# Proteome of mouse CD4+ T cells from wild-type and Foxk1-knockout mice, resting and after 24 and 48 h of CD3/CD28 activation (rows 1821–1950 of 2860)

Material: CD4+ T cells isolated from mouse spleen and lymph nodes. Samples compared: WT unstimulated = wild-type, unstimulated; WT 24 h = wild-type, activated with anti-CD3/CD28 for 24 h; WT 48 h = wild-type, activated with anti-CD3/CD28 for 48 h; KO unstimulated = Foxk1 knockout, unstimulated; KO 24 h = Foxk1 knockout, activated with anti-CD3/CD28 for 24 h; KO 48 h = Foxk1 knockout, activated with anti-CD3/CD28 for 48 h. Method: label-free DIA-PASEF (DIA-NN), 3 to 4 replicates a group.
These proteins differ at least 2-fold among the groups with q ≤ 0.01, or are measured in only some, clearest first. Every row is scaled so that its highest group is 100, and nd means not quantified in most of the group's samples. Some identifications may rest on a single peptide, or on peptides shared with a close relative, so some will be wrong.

Ppp1r21: WT unstimulated = 97, WT 24 h = 66, WT 48 h = 53, KO unstimulated = 100, KO 24 h = 72, KO 48 h = 48; Igf1r: WT unstimulated = 52, WT 24 h = 100, WT 48 h = 58, KO unstimulated = 35, KO 24 h = 91, KO 48 h = 64; Pip4p1: WT unstimulated = 100, WT 24 h = 58, WT 48 h = 33, KO unstimulated = 93, KO 24 h = 47, KO 48 h = 39; Tmem201: WT unstimulated = 77, WT 24 h = 53, WT 48 h = 49, KO unstimulated = 100, KO 24 h = 53, KO 48 h = 46; Clic1: WT unstimulated = 100, WT 24 h = 57, WT 48 h = 42, KO unstimulated = 93, KO 24 h = 51, KO 48 h = 48; Hivep2: WT unstimulated = 100, WT 24 h = 43, WT 48 h = 41, KO unstimulated = 94, KO 24 h = 48, KO 48 h = 41; Mtrr: WT unstimulated = 33, WT 24 h = 82, WT 48 h = 100, KO unstimulated = 41, KO 24 h = 71, KO 48 h = 71; Pfkl: WT unstimulated = 49, WT 24 h = 76, WT 48 h = 100, KO unstimulated = 54, KO 24 h = 70, KO 48 h = 78; Whr1: WT unstimulated = 99, WT 24 h = 72, WT 48 h = 46, KO unstimulated = 100, KO 24 h = 75, KO 48 h = 44.
Pou2af1: WT unstimulated = 45, WT 24 h = 66, WT 48 h = 26, KO unstimulated = 100, KO 24 h = 81, KO 48 h = 38; Llph: WT unstimulated = 37, WT 24 h = 64, WT 48 h = 100, KO unstimulated = 38, KO 24 h = 86, KO 48 h = 98; Evi2b: WT unstimulated = 100, WT 24 h = 41, WT 48 h = 28, KO unstimulated = 81, KO 24 h = 54, KO 48 h = 40; Birc2: WT unstimulated = 100, WT 24 h = 65, WT 48 h = 49, KO unstimulated = 82, KO 24 h = 72, KO 48 h = 60; H2-T23: WT unstimulated = 49, WT 24 h = 75, WT 48 h = 75, KO unstimulated = 44, KO 24 h = 86, KO 48 h = 100; Ubash3b: WT unstimulated = 91, WT 24 h = 100, WT 48 h = 48, KO unstimulated = 89, KO 24 h = 94, KO 48 h = 55; Stab2: WT unstimulated = 73, WT 24 h = 25, WT 48 h = 24, KO unstimulated = 100, KO 24 h = 42, KO 48 h = 28; Rrad: WT unstimulated = 100, WT 24 h = 84, WT 48 h = 30, KO unstimulated = 88, KO 24 h = 71, KO 48 h = 40; Txnrd3: WT unstimulated = 54, WT 24 h = 96, WT 48 h = 55, KO unstimulated = 38, KO 24 h = 100, KO 48 h = 53.
Exog: WT unstimulated = 95, WT 24 h = 73, WT 48 h = 54, KO unstimulated = 100, KO 24 h = 71, KO 48 h = 49; Cyp4f40: WT unstimulated = 67, WT 24 h = 30, WT 48 h = nd, KO unstimulated = 100, KO 24 h = 29, KO 48 h = nd; Itgb1: WT unstimulated = 61, WT 24 h = 51, WT 48 h = 100, KO unstimulated = 70, KO 24 h = 43, KO 48 h = 68; Mccc2: WT unstimulated = 87, WT 24 h = 70, WT 48 h = 53, KO unstimulated = 100, KO 24 h = 72, KO 48 h = 47; Gatm: WT unstimulated = 63, WT 24 h = 32, WT 48 h = 25, KO unstimulated = 100, KO 24 h = 32, KO 48 h = 23; Elf4: WT unstimulated = 100, WT 24 h = 63, WT 48 h = 39, KO unstimulated = 93, KO 24 h = 67, KO 48 h = 40; Rtp4: WT unstimulated = 100, WT 24 h = 37, WT 48 h = nd, KO unstimulated = 81, KO 24 h = 48, KO 48 h = nd; Dnaja1: WT unstimulated = 49, WT 24 h = 83, WT 48 h = 100, KO unstimulated = 48, KO 24 h = 74, KO 48 h = 84; Znf277: WT unstimulated = 39, WT 24 h = 78, WT 48 h = 100, KO unstimulated = nd, KO 24 h = 87, KO 48 h = 87.
Sap30l: WT unstimulated = 100, WT 24 h = 46, WT 48 h = 39, KO unstimulated = 92, KO 24 h = 47, KO 48 h = 34; Babam1: WT unstimulated = 100, WT 24 h = 74, WT 48 h = 38, KO unstimulated = 84, KO 24 h = 85, KO 48 h = 55; Kctd10: WT unstimulated = 51, WT 24 h = 96, WT 48 h = 92, KO unstimulated = 46, KO 24 h = 89, KO 48 h = 100; Dhrs1: WT unstimulated = 89, WT 24 h = 47, WT 48 h = 50, KO unstimulated = 100, KO 24 h = 62, KO 48 h = 47; Mcm8: WT unstimulated = 23, WT 24 h = 66, WT 48 h = 100, KO unstimulated = nd, KO 24 h = 56, KO 48 h = 78; Hadh: WT unstimulated = 93, WT 24 h = 63, WT 48 h = 46, KO unstimulated = 100, KO 24 h = 73, KO 48 h = 54; Ptk7: WT unstimulated = 100, WT 24 h = 34, WT 48 h = 32, KO unstimulated = 60, KO 24 h = 31, KO 48 h = 42; Tcf7: WT unstimulated = 100, WT 24 h = 57, WT 48 h = 42, KO unstimulated = 85, KO 24 h = 72, KO 48 h = 51; Cacul1: WT unstimulated = 45, WT 24 h = 60, WT 48 h = 100, KO unstimulated = 29, KO 24 h = 73, KO 48 h = 82.
Pttg1: WT unstimulated = nd, WT 24 h = 44, WT 48 h = 100, KO unstimulated = nd, KO 24 h = 31, KO 48 h = 85; Arpc4: WT unstimulated = 88, WT 24 h = 73, WT 48 h = 47, KO unstimulated = 100, KO 24 h = 74, KO 48 h = 50; Thg1l: WT unstimulated = 61, WT 24 h = 83, WT 48 h = 100, KO unstimulated = 50, KO 24 h = 94, KO 48 h = 98; Usp1: WT unstimulated = 43, WT 24 h = 88, WT 48 h = 97, KO unstimulated = nd, KO 24 h = 84, KO 48 h = 100; Tram1: WT unstimulated = 100, WT 24 h = 66, WT 48 h = 51, KO unstimulated = 100, KO 24 h = 64, KO 48 h = 48; Gimap1: WT unstimulated = 100, WT 24 h = 66, WT 48 h = 36, KO unstimulated = 82, KO 24 h = 54, KO 48 h = 41; Eif4e2: WT unstimulated = 57, WT 24 h = 95, WT 48 h = 94, KO unstimulated = 38, KO 24 h = 100, KO 48 h = 100; Arhgap1: WT unstimulated = 100, WT 24 h = 75, WT 48 h = 48, KO unstimulated = 71, KO 24 h = 80, KO 48 h = 60; Gstp1: WT unstimulated = 84, WT 24 h = 65, WT 48 h = 49, KO unstimulated = 100, KO 24 h = 77, KO 48 h = 55.
Etfb: WT unstimulated = 82, WT 24 h = 51, WT 48 h = 39, KO unstimulated = 100, KO 24 h = 51, KO 48 h = 45; Rab19: WT unstimulated = 75, WT 24 h = 38, WT 48 h = 28, KO unstimulated = 100, KO 24 h = 45, KO 48 h = 32; Nuf2: WT unstimulated = nd, WT 24 h = 63, WT 48 h = 100, KO unstimulated = nd, KO 24 h = 44, KO 48 h = 94; Nol11: WT unstimulated = 44, WT 24 h = 72, WT 48 h = 100, KO unstimulated = 47, KO 24 h = 59, KO 48 h = 85; Gga2: WT unstimulated = 44, WT 24 h = 87, WT 48 h = 100, KO unstimulated = 49, KO 24 h = 85, KO 48 h = 82; Lgals3: WT unstimulated = 65, WT 24 h = 63, WT 48 h = 43, KO unstimulated = 100, KO 24 h = 94, KO 48 h = 82; Trim23: WT unstimulated = 61, WT 24 h = 94, WT 48 h = 31, KO unstimulated = 58, KO 24 h = 100, KO 48 h = 27; Mrpl34: WT unstimulated = 48, WT 24 h = 67, WT 48 h = 89, KO unstimulated = 29, KO 24 h = 57, KO 48 h = 100; Ntmt1: WT unstimulated = 47, WT 24 h = 99, WT 48 h = 100, KO unstimulated = 40, KO 24 h = 84, KO 48 h = 91.
Rftn1: WT unstimulated = 100, WT 24 h = 91, WT 48 h = 50, KO unstimulated = 86, KO 24 h = 90, KO 48 h = 63; Arhgap12: WT unstimulated = 100, WT 24 h = 80, WT 48 h = 42, KO unstimulated = 99, KO 24 h = 70, KO 48 h = 47; Ppp2r5a: WT unstimulated = 100, WT 24 h = 68, WT 48 h = 48, KO unstimulated = 95, KO 24 h = 67, KO 48 h = 50; Mrpl13: WT unstimulated = 53, WT 24 h = 82, WT 48 h = 83, KO unstimulated = 47, KO 24 h = 72, KO 48 h = 100; Mpp1: WT unstimulated = 88, WT 24 h = 60, WT 48 h = 49, KO unstimulated = 100, KO 24 h = 68, KO 48 h = 52; Setd1b: WT unstimulated = 100, WT 24 h = 47, WT 48 h = 40, KO unstimulated = 97, KO 24 h = 62, KO 48 h = 43; Rpl37a: WT unstimulated = 49, WT 24 h = 77, WT 48 h = 100, KO unstimulated = 39, KO 24 h = 49, KO 48 h = 98; Rbpj: WT unstimulated = 49, WT 24 h = 88, WT 48 h = 83, KO unstimulated = 50, KO 24 h = 81, KO 48 h = 100; Wdfy4: WT unstimulated = 64, WT 24 h = 31, WT 48 h = 31, KO unstimulated = 100, KO 24 h = 38, KO 48 h = 25.
Q8VE95 (UPF0598 protein C8orf82 homolog): WT unstimulated = 100, WT 24 h = 58, WT 48 h = 40, KO unstimulated = 96, KO 24 h = 71, KO 48 h = 38; Tmco1: WT unstimulated = 40, WT 24 h = 85, WT 48 h = 77, KO unstimulated = 94, KO 24 h = 84, KO 48 h = 100; Emilin1: WT unstimulated = 100, WT 24 h = 44, WT 48 h = 30, KO unstimulated = 90, KO 24 h = 52, KO 48 h = 36; Ammecr1l: WT unstimulated = 23, WT 24 h = 67, WT 48 h = 55, KO unstimulated = 19, KO 24 h = 83, KO 48 h = 100; Map4k2: WT unstimulated = 100, WT 24 h = 57, WT 48 h = 44, KO unstimulated = 79, KO 24 h = 62, KO 48 h = 51; Nit2: WT unstimulated = 100, WT 24 h = 72, WT 48 h = 48, KO unstimulated = 87, KO 24 h = 72, KO 48 h = 50; Amdhd2: WT unstimulated = 92, WT 24 h = 78, WT 48 h = 42, KO unstimulated = 100, KO 24 h = 73, KO 48 h = 43; Atp11b: WT unstimulated = 96, WT 24 h = 62, WT 48 h = 49, KO unstimulated = 100, KO 24 h = 71, KO 48 h = 50; Mrpl10: WT unstimulated = 35, WT 24 h = 74, WT 48 h = 91, KO unstimulated = 52, KO 24 h = 71, KO 48 h = 100.
Zbtb7b: WT unstimulated = 75, WT 24 h = 55, WT 48 h = 100, KO unstimulated = 49, KO 24 h = 36, KO 48 h = 79; Psmd6: WT unstimulated = 52, WT 24 h = 78, WT 48 h = 100, KO unstimulated = 49, KO 24 h = 75, KO 48 h = 85; Bpnt1: WT unstimulated = 100, WT 24 h = 73, WT 48 h = 51, KO unstimulated = 97, KO 24 h = 72, KO 48 h = 48; Cyb5r3: WT unstimulated = 71, WT 24 h = 50, WT 48 h = 36, KO unstimulated = 100, KO 24 h = 54, KO 48 h = 39; Npc1: WT unstimulated = 90, WT 24 h = 57, WT 48 h = 35, KO unstimulated = 100, KO 24 h = 55, KO 48 h = 39; Fmod: WT unstimulated = 36, WT 24 h = 53, WT 48 h = nd, KO unstimulated = nd, KO 24 h = 100, KO 48 h = 30; Vat1: WT unstimulated = 85, WT 24 h = 67, WT 48 h = 48, KO unstimulated = 100, KO 24 h = 79, KO 48 h = 49; Map3k3: WT unstimulated = 96, WT 24 h = 65, WT 48 h = 48, KO unstimulated = 100, KO 24 h = 58, KO 48 h = 40; Rps5: WT unstimulated = 50, WT 24 h = 85, WT 48 h = 100, KO unstimulated = 45, KO 24 h = 68, KO 48 h = 98.
Eif1ad: WT unstimulated = 50, WT 24 h = 89, WT 48 h = 100, KO unstimulated = 54, KO 24 h = 86, KO 48 h = 98; Ndufaf2: WT unstimulated = 46, WT 24 h = 73, WT 48 h = 100, KO unstimulated = 44, KO 24 h = 67, KO 48 h = 82; Akr1b10: WT unstimulated = 83, WT 24 h = 57, WT 48 h = 35, KO unstimulated = 100, KO 24 h = 68, KO 48 h = 44; H1-3: WT unstimulated = 100, WT 24 h = 46, WT 48 h = 60, KO unstimulated = 84, KO 24 h = 40, KO 48 h = 54; Ltbp1: WT unstimulated = 100, WT 24 h = 31, WT 48 h = nd, KO unstimulated = 75, KO 24 h = 50, KO 48 h = nd; Zfp91: WT unstimulated = 100, WT 24 h = 48, WT 48 h = 72, KO unstimulated = 19, KO 24 h = nd, KO 48 h = 88; Mfge8: WT unstimulated = 97, WT 24 h = 54, WT 48 h = 43, KO unstimulated = 100, KO 24 h = 77, KO 48 h = 63; Itm2c: WT unstimulated = 50, WT 24 h = 55, WT 48 h = 85, KO unstimulated = 41, KO 24 h = 83, KO 48 h = 100; Dapp1: WT unstimulated = 100, WT 24 h = 60, WT 48 h = 54, KO unstimulated = 87, KO 24 h = 61, KO 48 h = 43.
Gimap9: WT unstimulated = 100, WT 24 h = 78, WT 48 h = 45, KO unstimulated = 69, KO 24 h = 66, KO 48 h = 51; Tmx4: WT unstimulated = 71, WT 24 h = 70, WT 48 h = 35, KO unstimulated = 100, KO 24 h = 67, KO 48 h = 36; Srebf2: WT unstimulated = 50, WT 24 h = 92, WT 48 h = 93, KO unstimulated = 45, KO 24 h = 99, KO 48 h = 100; Armc6: WT unstimulated = 60, WT 24 h = 85, WT 48 h = 100, KO unstimulated = 43, KO 24 h = 59, KO 48 h = 82; Tmem184a: WT unstimulated = 100, WT 24 h = 74, WT 48 h = 29, KO unstimulated = 98, KO 24 h = 67, KO 48 h = 20; Vhl: WT unstimulated = 38, WT 24 h = 89, WT 48 h = 100, KO unstimulated = nd, KO 24 h = 97, KO 48 h = 93; Uqcc1: WT unstimulated = 39, WT 24 h = 65, WT 48 h = 100, KO unstimulated = 45, KO 24 h = 64, KO 48 h = 97; Cd79a: WT unstimulated = 52, WT 24 h = 24, WT 48 h = nd, KO unstimulated = 100, KO 24 h = 30, KO 48 h = 20; Brms1l: WT unstimulated = 90, WT 24 h = 65, WT 48 h = 38, KO unstimulated = 100, KO 24 h = 60, KO 48 h = 49.
Mrpl48: WT unstimulated = 41, WT 24 h = 66, WT 48 h = 76, KO unstimulated = 33, KO 24 h = 64, KO 48 h = 100; Hivep3: WT unstimulated = 39, WT 24 h = 86, WT 48 h = 100, KO unstimulated = 45, KO 24 h = 72, KO 48 h = 82; Jpt1: WT unstimulated = 40, WT 24 h = 79, WT 48 h = 100, KO unstimulated = 31, KO 24 h = 76, KO 48 h = 97; Cd3e: WT unstimulated = 100, WT 24 h = 48, WT 48 h = 36, KO unstimulated = 79, KO 24 h = 48, KO 48 h = 43; Plpp6: WT unstimulated = 100, WT 24 h = 56, WT 48 h = 53, KO unstimulated = 95, KO 24 h = 70, KO 48 h = 40; Sh3pxd2a: WT unstimulated = 93, WT 24 h = 54, WT 48 h = 42, KO unstimulated = 100, KO 24 h = 55, KO 48 h = 41; Ube2d1: WT unstimulated = 100, WT 24 h = 72, WT 48 h = 33, KO unstimulated = nd, KO 24 h = nd, KO 48 h = 32; Ppp5c: WT unstimulated = 51, WT 24 h = 72, WT 48 h = 100, KO unstimulated = 49, KO 24 h = 66, KO 48 h = 100; Ets1: WT unstimulated = 99, WT 24 h = 88, WT 48 h = 47, KO unstimulated = 100, KO 24 h = 97, KO 48 h = 68.
Trim21: WT unstimulated = 100, WT 24 h = 75, WT 48 h = 43, KO unstimulated = 81, KO 24 h = 71, KO 48 h = 57; Serpina10: WT unstimulated = nd, WT 24 h = 58, WT 48 h = 28, KO unstimulated = nd, KO 24 h = 100, KO 48 h = 44; Lrrc8c: WT unstimulated = 96, WT 24 h = 70, WT 48 h = 47, KO unstimulated = 100, KO 24 h = 67, KO 48 h = 54; Bcl11b: WT unstimulated = 100, WT 24 h = 69, WT 48 h = 50, KO unstimulated = 78, KO 24 h = 69, KO 48 h = 58; Terf2ip: WT unstimulated = 92, WT 24 h = 50, WT 48 h = 54, KO unstimulated = 100, KO 24 h = 56, KO 48 h = 53; Thap11: WT unstimulated = 100, WT 24 h = 59, WT 48 h = 46, KO unstimulated = 93, KO 24 h = 48, KO 48 h = 52; Rpl27a: WT unstimulated = 54, WT 24 h = 83, WT 48 h = 94, KO unstimulated = 42, KO 24 h = 60, KO 48 h = 100; Slc25a17: WT unstimulated = 43, WT 24 h = 94, WT 48 h = 98, KO unstimulated = 46, KO 24 h = 90, KO 48 h = 100; Rps24: WT unstimulated = 35, WT 24 h = 79, WT 48 h = 94, KO unstimulated = 34, KO 24 h = 70, KO 48 h = 100.
Lrrc40: WT unstimulated = 49, WT 24 h = 79, WT 48 h = 94, KO unstimulated = 49, KO 24 h = 65, KO 48 h = 100; Pdia5: WT unstimulated = 77, WT 24 h = 39, WT 48 h = 61, KO unstimulated = 100, KO 24 h = 37, KO 48 h = 64; Mcph1: WT unstimulated = 33, WT 24 h = 56, WT 48 h = 99, KO unstimulated = 74, KO 24 h = 59, KO 48 h = 100; Sp4: WT unstimulated = 100, WT 24 h = 50, WT 48 h = 30, KO unstimulated = 91, KO 24 h = 66, KO 48 h = nd; Tnfrsf26: WT unstimulated = 66, WT 24 h = 100, WT 48 h = 36, KO unstimulated = 67, KO 24 h = 93, KO 48 h = 50; Mrpl11: WT unstimulated = 44, WT 24 h = 66, WT 48 h = 83, KO unstimulated = 50, KO 24 h = 63, KO 48 h = 100; Kalrn: WT unstimulated = 25, WT 24 h = 100, WT 48 h = 62, KO unstimulated = 88, KO 24 h = nd, KO 48 h = 58; Casp1: WT unstimulated = 53, WT 24 h = 35, WT 48 h = 42, KO unstimulated = 100, KO 24 h = 48, KO 48 h = 38; Sar1a: WT unstimulated = 51, WT 24 h = 96, WT 48 h = 92, KO unstimulated = 45, KO 24 h = 79, KO 48 h = 100.
Ube2j1: WT unstimulated = 53, WT 24 h = 89, WT 48 h = 90, KO unstimulated = 47, KO 24 h = 79, KO 48 h = 100; Inpp5k: WT unstimulated = 57, WT 24 h = 59, WT 48 h = 41, KO unstimulated = 69, KO 24 h = 100, KO 48 h = 78; Rpa3: WT unstimulated = 42, WT 24 h = 65, WT 48 h = 87, KO unstimulated = 45, KO 24 h = 61, KO 48 h = 100; Ncoa2: WT unstimulated = 100, WT 24 h = 61, WT 48 h = 53, KO unstimulated = 78, KO 24 h = 63, KO 48 h = 50.